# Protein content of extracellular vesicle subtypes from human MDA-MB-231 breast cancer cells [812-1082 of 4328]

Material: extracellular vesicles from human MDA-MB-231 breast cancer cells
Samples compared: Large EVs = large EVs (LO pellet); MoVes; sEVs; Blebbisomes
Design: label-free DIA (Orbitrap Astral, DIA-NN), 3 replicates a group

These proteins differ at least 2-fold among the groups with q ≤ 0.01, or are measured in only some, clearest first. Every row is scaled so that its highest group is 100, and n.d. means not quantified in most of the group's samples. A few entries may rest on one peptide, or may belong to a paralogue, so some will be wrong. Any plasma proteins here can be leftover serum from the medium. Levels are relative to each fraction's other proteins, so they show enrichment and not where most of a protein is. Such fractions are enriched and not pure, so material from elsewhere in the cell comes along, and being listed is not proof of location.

PARS2: Large EVs = 28, MoVes = 100, sEVs = 9, Blebbisomes = 45; PDCD6: Large EVs = 44, MoVes = 11, sEVs = 100, Blebbisomes = 10; LAMB1: Large EVs = 100, MoVes = 48, sEVs = 78, Blebbisomes = 15; GATD3: Large EVs = 19, MoVes = 100, sEVs = 4, Blebbisomes = 44; ADPRS: Large EVs = 48, MoVes = 100, sEVs = 10, Blebbisomes = 54; MARS1: Large EVs = 15, MoVes = 26, sEVs = 100, Blebbisomes = 31; NAXE: Large EVs = 67, MoVes = 100, sEVs = 11, Blebbisomes = 57; RAB6D: Large EVs = 100, MoVes = 5, sEVs = 12, Blebbisomes = 5; ME2: Large EVs = 51, MoVes = 100, sEVs = 12, Blebbisomes = 45; TACO1: Large EVs = 15, MoVes = 100, sEVs = 3, Blebbisomes = 47; CTSF: Large EVs = 21, MoVes = 10, sEVs = 100, Blebbisomes = 7; L2HGDH: Large EVs = 56, MoVes = 100, sEVs = 7, Blebbisomes = 37; MAMDC2: Large EVs = 43, MoVes = 13, sEVs = 100, Blebbisomes = 11; PDK2: Large EVs = 7, MoVes = 100, sEVs = 5, Blebbisomes = 47; BCAT2: Large EVs = 17, MoVes = 100, sEVs = 13, Blebbisomes = 45; BLMH: Large EVs = 100, MoVes = 49, sEVs = 14, Blebbisomes = 37; OXCT1: Large EVs = 19, MoVes = 100, sEVs = 9, Blebbisomes = 41; TEX264: Large EVs = 67, MoVes = 95, sEVs = 10, Blebbisomes = 100; MYL12B: Large EVs = 100, MoVes = 94, sEVs = 15, Blebbisomes = 88; ERMP1: Large EVs = 100, MoVes = 99, sEVs = 6, Blebbisomes = 38; PDCD6IP: Large EVs = 18, MoVes = 16, sEVs = 100, Blebbisomes = 17; HSP90B2P: Large EVs = 100, MoVes = 89, sEVs = 9, Blebbisomes = 29; ACSF3: Large EVs = 19, MoVes = 100, sEVs = 6, Blebbisomes = 40; ACSS3: Large EVs = 8, MoVes = 100, sEVs = 15, Blebbisomes = 38.
IVD: Large EVs = 16, MoVes = 100, sEVs = 10, Blebbisomes = 48; PNPLA8: Large EVs = 30, MoVes = 100, sEVs = 6, Blebbisomes = 69; MYL6: Large EVs = 60, MoVes = 100, sEVs = 15, Blebbisomes = 71; MRPL9: Large EVs = 9, MoVes = 100, sEVs = 2, Blebbisomes = 45; TPM3: Large EVs = 100, MoVes = 39, sEVs = 11, Blebbisomes = 29; LGMN: Large EVs = 100, MoVes = 12, sEVs = 5, Blebbisomes = 10; NUCB2: Large EVs = 100, MoVes = 63, sEVs = 12, Blebbisomes = 35; TUBB6: Large EVs = 15, MoVes = 42, sEVs = 100, Blebbisomes = 36; PAF1: Large EVs = 30, MoVes = 5, sEVs = 100, Blebbisomes = 15; ZDHHC6: Large EVs = 38, MoVes = 100, sEVs = 11, Blebbisomes = 54; ACSF2: Large EVs = 18, MoVes = 100, sEVs = 6, Blebbisomes = 42; MRPS9: Large EVs = 10, MoVes = 100, sEVs = 2, Blebbisomes = 58; COL6A3: Large EVs = 32, MoVes = 9, sEVs = 100, Blebbisomes = 5; RER1: Large EVs = 66, MoVes = 100, sEVs = 12, Blebbisomes = 51; ACOT8: Large EVs = 25, MoVes = 100, sEVs = 6, Blebbisomes = 40; SNRNP40: Large EVs = 23, MoVes = 11, sEVs = 100, Blebbisomes = 23; MRPS24: Large EVs = 4, MoVes = 100, sEVs = n.d., Blebbisomes = 55; GALNT7: Large EVs = 84, MoVes = 100, sEVs = 13, Blebbisomes = 29; PSMC5: Large EVs = 16, MoVes = 25, sEVs = 100, Blebbisomes = 35; LMAN1: Large EVs = 100, MoVes = 99, sEVs = 17, Blebbisomes = 46; PDAP1: Large EVs = 100, MoVes = 16, sEVs = 56, Blebbisomes = 11; IST1: Large EVs = 50, MoVes = 14, sEVs = 100, Blebbisomes = 13; DHRS7B: Large EVs = 87, MoVes = 100, sEVs = 9, Blebbisomes = 95; BROX: Large EVs = 44, MoVes = 13, sEVs = 100, Blebbisomes = 18.
REXO2: Large EVs = 66, MoVes = 100, sEVs = 14, Blebbisomes = 69; ARPC5L: Large EVs = 100, MoVes = 55, sEVs = 15, Blebbisomes = 56; LACTB2: Large EVs = 41, MoVes = 100, sEVs = 7, Blebbisomes = 62; ACADS: Large EVs = 100, MoVes = 79, sEVs = 11, Blebbisomes = 21; CARS2: Large EVs = 16, MoVes = 100, sEVs = 14, Blebbisomes = 64; GALNT3: Large EVs = 69, MoVes = 100, sEVs = 12, Blebbisomes = 21; PSMC2: Large EVs = 16, MoVes = 28, sEVs = 100, Blebbisomes = 38; KIAA2013: Large EVs = 33, MoVes = 100, sEVs = 11, Blebbisomes = 29; NPC2: Large EVs = 100, MoVes = 56, sEVs = 13, Blebbisomes = 68; MTX3: Large EVs = 15, MoVes = 43, sEVs = 6, Blebbisomes = 100; SELENBP1: Large EVs = 100, MoVes = 19, sEVs = 52, Blebbisomes = 11; GANAB: Large EVs = 56, MoVes = 100, sEVs = 16, Blebbisomes = 44; FGFR1: Large EVs = 100, MoVes = 4, sEVs = 9, Blebbisomes = 6; SUB1: Large EVs = 50, MoVes = 14, sEVs = 100, Blebbisomes = 20; ACADSB: Large EVs = 41, MoVes = 100, sEVs = 10, Blebbisomes = 47; MRPL50: Large EVs = 12, MoVes = 100, sEVs = n.d., Blebbisomes = 55; GNPDA1: Large EVs = 100, MoVes = 41, sEVs = 14, Blebbisomes = 49; MTO1: Large EVs = 39, MoVes = 100, sEVs = 5, Blebbisomes = 39; CREG1: Large EVs = 100, MoVes = n.d., sEVs = 5, Blebbisomes = 16; SELENOF: Large EVs = 57, MoVes = 100, sEVs = 7, Blebbisomes = 37; SAFB: Large EVs = 100, MoVes = 9, sEVs = 38, Blebbisomes = 18; ERAL1: Large EVs = 34, MoVes = 100, sEVs = 3, Blebbisomes = 42; FITM2: Large EVs = 81, MoVes = 100, sEVs = 10, Blebbisomes = 89; COL11A1: Large EVs = 100, MoVes = n.d., sEVs = 6, Blebbisomes = n.d..
MCCC1: Large EVs = 14, MoVes = 100, sEVs = 7, Blebbisomes = 47; TOR1A: Large EVs = 61, MoVes = 100, sEVs = 12, Blebbisomes = 56; NUDT9: Large EVs = 31, MoVes = 100, sEVs = 8, Blebbisomes = 39; TFB2M: Large EVs = 16, MoVes = 100, sEVs = 8, Blebbisomes = 48; SRRT: Large EVs = 38, MoVes = 10, sEVs = 100, Blebbisomes = 18; C8orf82: Large EVs = 9, MoVes = 100, sEVs = 16, Blebbisomes = 47; NOP2: Large EVs = 32, MoVes = 11, sEVs = 100, Blebbisomes = 36; LARS1: Large EVs = 17, MoVes = 29, sEVs = 100, Blebbisomes = 43; NIF3L1: Large EVs = 100, MoVes = 72, sEVs = 12, Blebbisomes = 68; DMAC1: Large EVs = n.d., MoVes = 82, sEVs = 4, Blebbisomes = 100; LSR: Large EVs = 23, MoVes = 12, sEVs = 100, Blebbisomes = 20; HDHD5: Large EVs = 11, MoVes = 100, sEVs = 12, Blebbisomes = 46; C6orf136: Large EVs = 31, MoVes = 100, sEVs = 5, Blebbisomes = 89; STX18: Large EVs = 59, MoVes = 100, sEVs = 11, Blebbisomes = 42; MGME1: Large EVs = 17, MoVes = 100, sEVs = 7, Blebbisomes = 42; MMP1: Large EVs = 7, MoVes = 79, sEVs = 100, Blebbisomes = 21; SF3B2: Large EVs = 53, MoVes = 15, sEVs = 100, Blebbisomes = 23; NOTCH1: Large EVs = 14, MoVes = 26, sEVs = 100, Blebbisomes = 51; PARP1: Large EVs = 31, MoVes = 11, sEVs = 100, Blebbisomes = 23; GFM1: Large EVs = 34, MoVes = 100, sEVs = 11, Blebbisomes = 48; SPTAN1: Large EVs = 100, MoVes = 66, sEVs = 19, Blebbisomes = 69; ANGPTL2: Large EVs = 45, MoVes = 22, sEVs = 100, Blebbisomes = 6; VPS28: Large EVs = 14, MoVes = 13, sEVs = 100, Blebbisomes = 15; KIF4A: Large EVs = 13, MoVes = 71, sEVs = 10, Blebbisomes = 100.
SNRNP200: Large EVs = 48, MoVes = 17, sEVs = 100, Blebbisomes = 31; FDFT1: Large EVs = 77, MoVes = 90, sEVs = 7, Blebbisomes = 100; PSAP: Large EVs = 100, MoVes = 64, sEVs = 16, Blebbisomes = 67; AASS: Large EVs = 9, MoVes = 100, sEVs = 7, Blebbisomes = 49; NIPA1: Large EVs = 97, MoVes = 100, sEVs = 2, Blebbisomes = 37; ENDOD1: Large EVs = 100, MoVes = 72, sEVs = 16, Blebbisomes = 59; EIF4A3: Large EVs = 19, MoVes = 18, sEVs = 100, Blebbisomes = 27; TAPT1: Large EVs = 85, MoVes = 100, sEVs = 9, Blebbisomes = 68; COX15: Large EVs = 100, MoVes = 44, sEVs = 9, Blebbisomes = 26; POMT1: Large EVs = 91, MoVes = 100, sEVs = 8, Blebbisomes = 76; QSOX2: Large EVs = 37, MoVes = 100, sEVs = 17, Blebbisomes = 35; NANS: Large EVs = 39, MoVes = 18, sEVs = 100, Blebbisomes = 18; HSP90AA1: Large EVs = 100, MoVes = 26, sEVs = 16, Blebbisomes = 24; FAR1: Large EVs = 62, MoVes = 45, sEVs = 14, Blebbisomes = 100; LUC7L: Large EVs = 100, MoVes = 5, sEVs = 15, Blebbisomes = 3; VEZT: Large EVs = 45, MoVes = 100, sEVs = 7, Blebbisomes = 82; BPGM: Large EVs = 20, MoVes = 28, sEVs = 100, Blebbisomes = 11; RETREG2: Large EVs = 62, MoVes = 100, sEVs = 12, Blebbisomes = 67; ADAMTS15: Large EVs = 22, MoVes = 10, sEVs = 100, Blebbisomes = 12; TFB1M: Large EVs = 31, MoVes = 100, sEVs = 7, Blebbisomes = 86; SHMT2: Large EVs = 34, MoVes = 100, sEVs = 13, Blebbisomes = 48; SLIT1: Large EVs = 56, MoVes = 100, sEVs = 15, Blebbisomes = 28; SLC27A4: Large EVs = 56, MoVes = 100, sEVs = 14, Blebbisomes = 96; LAPTM5: Large EVs = 16, MoVes = 23, sEVs = 100, Blebbisomes = 70.
GTPBP8: Large EVs = n.d., MoVes = 100, sEVs = 8, Blebbisomes = 58; OSGEPL1: Large EVs = 90, MoVes = 100, sEVs = 10, Blebbisomes = 49; NDUFAF6: Large EVs = 100, MoVes = 95, sEVs = 7, Blebbisomes = 99; PSMC4: Large EVs = 16, MoVes = 26, sEVs = 100, Blebbisomes = 36; PREB: Large EVs = 76, MoVes = 92, sEVs = 9, Blebbisomes = 100; RGN: Large EVs = 82, MoVes = 8, sEVs = 100, Blebbisomes = 7; TUBB: Large EVs = 16, MoVes = 52, sEVs = 100, Blebbisomes = 47; TSN: Large EVs = 100, MoVes = 70, sEVs = 13, Blebbisomes = 87; LAMTOR1: Large EVs = 28, MoVes = 17, sEVs = 100, Blebbisomes = 30; DCXR: Large EVs = 18, MoVes = 100, sEVs = 12, Blebbisomes = 50; CALB2: Large EVs = 100, MoVes = 25, sEVs = 17, Blebbisomes = 53; TMED2: Large EVs = 68, MoVes = 100, sEVs = 10, Blebbisomes = 42; DDX42: Large EVs = 100, MoVes = 12, sEVs = 29, Blebbisomes = 19; DYNLRB1: Large EVs = 100, MoVes = 45, sEVs = 15, Blebbisomes = 61; GGCX: Large EVs = 63, MoVes = 100, sEVs = 11, Blebbisomes = 64; GFM2: Large EVs = 36, MoVes = 100, sEVs = 8, Blebbisomes = 43; FAM3C: Large EVs = 47, MoVes = 100, sEVs = 15, Blebbisomes = 26; ANOS1: Large EVs = n.d., MoVes = 15, sEVs = 100, Blebbisomes = 9; MIPEP: Large EVs = 40, MoVes = 100, sEVs = 13, Blebbisomes = 45; PMPCA: Large EVs = 58, MoVes = 100, sEVs = 15, Blebbisomes = 43; BMP1: Large EVs = 33, MoVes = 29, sEVs = 100, Blebbisomes = 7; PUS1: Large EVs = 73, MoVes = 100, sEVs = 14, Blebbisomes = 44; MMP24OS: Large EVs = n.d., MoVes = 100, sEVs = 4, Blebbisomes = 59; DPY19L3: Large EVs = 66, MoVes = 100, sEVs = 4, Blebbisomes = 58.
ACACA: Large EVs = 15, MoVes = 17, sEVs = 100, Blebbisomes = 28; NLN: Large EVs = 68, MoVes = 100, sEVs = 12, Blebbisomes = 47; LRPAP1: Large EVs = 83, MoVes = 100, sEVs = 6, Blebbisomes = 52; ARL6IP5: Large EVs = 100, MoVes = 20, sEVs = 18, Blebbisomes = 31; IQGAP1: Large EVs = 100, MoVes = 55, sEVs = 18, Blebbisomes = 42; CLN8: Large EVs = 100, MoVes = 60, sEVs = 4, Blebbisomes = 26; MYH4: Large EVs = 100, MoVes = 54, sEVs = 2, Blebbisomes = 44; SNX17: Large EVs = 17, MoVes = 28, sEVs = 100, Blebbisomes = 55; THBS4: Large EVs = 100, MoVes = 4, sEVs = 79, Blebbisomes = n.d.; DIP2B: Large EVs = 22, MoVes = 21, sEVs = 100, Blebbisomes = 15; SRSF6: Large EVs = 18, MoVes = 7, sEVs = 100, Blebbisomes = 13; OXSM: Large EVs = 25, MoVes = 100, sEVs = 7, Blebbisomes = 42; PAPSS2: Large EVs = 15, MoVes = 23, sEVs = 100, Blebbisomes = 26; PGLYRP2: Large EVs = 100, MoVes = 3, sEVs = 55, Blebbisomes = n.d.; GJB3: Large EVs = 100, MoVes = 53, sEVs = 9, Blebbisomes = 5; HSP90AB1: Large EVs = 100, MoVes = 23, sEVs = 19, Blebbisomes = 27; TSKU: Large EVs = 30, MoVes = 22, sEVs = 100, Blebbisomes = 11; RPL30: Large EVs = 59, MoVes = 44, sEVs = 17, Blebbisomes = 100; TLCD1: Large EVs = 55, MoVes = 100, sEVs = 4, Blebbisomes = 47; RIOX2: Large EVs = 61, MoVes = 9, sEVs = 100, Blebbisomes = 35; SYNGR1: Large EVs = 70, MoVes = 100, sEVs = 12, Blebbisomes = 12; SULT1C4: Large EVs = n.d., MoVes = 36, sEVs = 100, Blebbisomes = 9; MSRB2: Large EVs = 15, MoVes = 100, sEVs = 5, Blebbisomes = 49; SURF4: Large EVs = 100, MoVes = 99, sEVs = 12, Blebbisomes = 51.
SUPT16H: Large EVs = 29, MoVes = 13, sEVs = 100, Blebbisomes = 27; BRI3BP: Large EVs = 76, MoVes = 100, sEVs = 13, Blebbisomes = 72; LPCAT1: Large EVs = 81, MoVes = 100, sEVs = 13, Blebbisomes = 74; CYBC1: Large EVs = 54, MoVes = 100, sEVs = 7, Blebbisomes = 85; NDUFB11: Large EVs = 20, MoVes = 100, sEVs = n.d., Blebbisomes = 67; SLC30A7: Large EVs = 65, MoVes = 100, sEVs = 14, Blebbisomes = 53; CRYZ: Large EVs = 36, MoVes = 100, sEVs = 17, Blebbisomes = 67; XRCC6: Large EVs = 47, MoVes = 18, sEVs = 100, Blebbisomes = 45; GALNT2: Large EVs = 63, MoVes = 100, sEVs = 19, Blebbisomes = 33; YY1: Large EVs = 100, MoVes = 5, sEVs = 12, Blebbisomes = 8; RCN3: Large EVs = 100, MoVes = 32, sEVs = 11, Blebbisomes = 16; DIPK1A: Large EVs = 38, MoVes = 100, sEVs = 8, Blebbisomes = 22; QPCTL: Large EVs = 59, MoVes = 100, sEVs = 10, Blebbisomes = 49; CTSH: Large EVs = 100, MoVes = 10, sEVs = 36, Blebbisomes = 11; GSS: Large EVs = 100, MoVes = 48, sEVs = 18, Blebbisomes = 49; MGAT2: Large EVs = 53, MoVes = 100, sEVs = 19, Blebbisomes = 24; LMAN2: Large EVs = 87, MoVes = 100, sEVs = 18, Blebbisomes = 57; SYVN1: Large EVs = 86, MoVes = 100, sEVs = 7, Blebbisomes = 57; OXNAD1: Large EVs = 50, MoVes = 100, sEVs = 5, Blebbisomes = 54; HSD17B8: Large EVs = 29, MoVes = 100, sEVs = 7, Blebbisomes = 31; RRAD: Large EVs = 17, MoVes = 12, sEVs = 100, Blebbisomes = 4; DYNC1H1: Large EVs = 19, MoVes = 33, sEVs = 100, Blebbisomes = 46; THNSL1: Large EVs = 23, MoVes = 100, sEVs = 11, Blebbisomes = 37; SSB: Large EVs = 100, MoVes = 15, sEVs = 55, Blebbisomes = 29.
OGN: Large EVs = 94, MoVes = 5, sEVs = 100, Blebbisomes = n.d.; MCM2: Large EVs = 32, MoVes = 13, sEVs = 100, Blebbisomes = 23; TUBB4A: Large EVs = 16, MoVes = 58, sEVs = 100, Blebbisomes = 59; CAVIN3: Large EVs = 100, MoVes = 31, sEVs = 16, Blebbisomes = 57; ACAA1: Large EVs = 20, MoVes = 100, sEVs = 6, Blebbisomes = 49; GALNT1: Large EVs = 62, MoVes = 100, sEVs = 17, Blebbisomes = 28; HLA-DRA: Large EVs = 14, MoVes = 100, sEVs = 39, Blebbisomes = 25; AAAS: Large EVs = 34, MoVes = 100, sEVs = 12, Blebbisomes = 79; FMOD: Large EVs = 100, MoVes = 3, sEVs = 44, Blebbisomes = n.d.; ACSL3: Large EVs = 51, MoVes = 53, sEVs = 15, Blebbisomes = 100; GPX3: Large EVs = 34, MoVes = 10, sEVs = 100, Blebbisomes = 7; COX16: Large EVs = 9, MoVes = 100, sEVs = n.d., Blebbisomes = 93; GATAD2B: Large EVs = 100, MoVes = 3, sEVs = 10, Blebbisomes = 1; GTF2F1: Large EVs = 22, MoVes = 5, sEVs = 100, Blebbisomes = 14; RALY: Large EVs = 71, MoVes = 13, sEVs = 100, Blebbisomes = 34; RANBP3: Large EVs = 100, MoVes = 11, sEVs = 24, Blebbisomes = 12; PDSS1: Large EVs = 51, MoVes = 100, sEVs = 7, Blebbisomes = 43; UGCG: Large EVs = 17, MoVes = 39, sEVs = 100, Blebbisomes = 54; NEDD4L: Large EVs = 13, MoVes = 26, sEVs = 100, Blebbisomes = 27; RPL23A: Large EVs = 100, MoVes = 24, sEVs = 15, Blebbisomes = 68; ALDH7A1: Large EVs = 20, MoVes = 100, sEVs = 24, Blebbisomes = 59; MCM5: Large EVs = 26, MoVes = 17, sEVs = 100, Blebbisomes = 29; NSDHL: Large EVs = 74, MoVes = 100, sEVs = 15, Blebbisomes = 64; ITPR2: Large EVs = 52, MoVes = 100, sEVs = 6, Blebbisomes = 54.
H1-5: Large EVs = 82, MoVes = 17, sEVs = 100, Blebbisomes = 5; MCAT: Large EVs = 13, MoVes = 100, sEVs = 17, Blebbisomes = 76; VPS37B: Large EVs = 4, MoVes = 6, sEVs = 100, Blebbisomes = 8; RANGAP1: Large EVs = 100, MoVes = 20, sEVs = 28, Blebbisomes = 24; ERGIC2: Large EVs = 49, MoVes = 100, sEVs = 13, Blebbisomes = 51; XRCC4: Large EVs = 100, MoVes = 16, sEVs = 13, Blebbisomes = 13; FAF2: Large EVs = 65, MoVes = 47, sEVs = 13, Blebbisomes = 100; TOR4A: Large EVs = 55, MoVes = 100, sEVs = 16, Blebbisomes = 75; LCP1: Large EVs = 100, MoVes = 23, sEVs = 12, Blebbisomes = 27; ACOX1: Large EVs = 18, MoVes = 100, sEVs = n.d., Blebbisomes = 29; VARS1: Large EVs = 20, MoVes = 24, sEVs = 100, Blebbisomes = 38; SLC67A1: Large EVs = 87, MoVes = 100, sEVs = 6, Blebbisomes = 74; SLC35A3: Large EVs = 74, MoVes = 100, sEVs = 8, Blebbisomes = 30; PEX16: Large EVs = 40, MoVes = 100, sEVs = 3, Blebbisomes = 57; TWNK: Large EVs = 43, MoVes = 100, sEVs = 8, Blebbisomes = 64; HARS1: Large EVs = 100, MoVes = 88, sEVs = 20, Blebbisomes = 84; MARCHF5: Large EVs = 81, MoVes = 100, sEVs = 8, Blebbisomes = 62; BPNT2: Large EVs = 50, MoVes = 100, sEVs = 18, Blebbisomes = 33; EHD4: Large EVs = 34, MoVes = 31, sEVs = 100, Blebbisomes = 19; GK: Large EVs = 74, MoVes = 100, sEVs = 3, Blebbisomes = 68; DERL2: Large EVs = 54, MoVes = 47, sEVs = 11, Blebbisomes = 100; TM9SF3: Large EVs = 47, MoVes = 100, sEVs = 20, Blebbisomes = 31; COTL1: Large EVs = 100, MoVes = 85, sEVs = 17, Blebbisomes = 70; FASN: Large EVs = 23, MoVes = 22, sEVs = 100, Blebbisomes = 41.
SPRY2: Large EVs = 22, MoVes = 14, sEVs = 100, Blebbisomes = 52; IBA57: Large EVs = 17, MoVes = 100, sEVs = 9, Blebbisomes = 48; MICU2: Large EVs = 28, MoVes = 100, sEVs = 6, Blebbisomes = 73; CCBE1: Large EVs = 100, MoVes = 21, sEVs = 97, Blebbisomes = 8; TK2: Large EVs = 35, MoVes = 100, sEVs = 9, Blebbisomes = 45; GALNT4: Large EVs = 68, MoVes = 100, sEVs = 15, Blebbisomes = 31; DHX15: Large EVs = 26, MoVes = 18, sEVs = 100, Blebbisomes = 30; RAB7A: Large EVs = 54, MoVes = 21, sEVs = 100, Blebbisomes = 40; RACK1: Large EVs = 20, MoVes = 31, sEVs = 100, Blebbisomes = 38; EPHX4: Large EVs = 73, MoVes = 86, sEVs = 10, Blebbisomes = 100; UQCC2: Large EVs = 8, MoVes = 100, sEVs = n.d., Blebbisomes = 80; GTPBP3: Large EVs = 13, MoVes = 100, sEVs = 5, Blebbisomes = 44; CBX3: Large EVs = 100, MoVes = 12, sEVs = 36, Blebbisomes = 21; PCYOX1L: Large EVs = 32, MoVes = 100, sEVs = 11, Blebbisomes = 26; PSPH: Large EVs = 100, MoVes = 51, sEVs = 20, Blebbisomes = 63; ARL6IP1: Large EVs = 100, MoVes = 86, sEVs = 14, Blebbisomes = 68; FARS2: Large EVs = 37, MoVes = 100, sEVs = 10, Blebbisomes = 44; EVA1A: Large EVs = n.d., MoVes = n.d., sEVs = 100, Blebbisomes = 7; RPS28: Large EVs = 100, MoVes = 37, sEVs = 15, Blebbisomes = 48; EARS2: Large EVs = 17, MoVes = 100, sEVs = 14, Blebbisomes = 46; UBR4: Large EVs = 22, MoVes = 26, sEVs = 100, Blebbisomes = 36; PIGN: Large EVs = 62, MoVes = 100, sEVs = n.d., Blebbisomes = 9; CYP51A1: Large EVs = 87, MoVes = 100, sEVs = 19, Blebbisomes = 86; PDE12: Large EVs = 21, MoVes = 100, sEVs = 21, Blebbisomes = 52.
CHD4: Large EVs = 61, MoVes = 16, sEVs = 100, Blebbisomes = 37; LYZ: Large EVs = 100, MoVes = 13, sEVs = 5, Blebbisomes = 15; THSD4: Large EVs = 20, MoVes = 11, sEVs = 100, Blebbisomes = 10; ITCH: Large EVs = 18, MoVes = 38, sEVs = 100, Blebbisomes = 42; DMBT1: Large EVs = 32, MoVes = 5, sEVs = 100, Blebbisomes = 5; CAPN7: Large EVs = 28, MoVes = 18, sEVs = 100, Blebbisomes = 23; LMNA: Large EVs = 100, MoVes = 21, sEVs = 45, Blebbisomes = 47.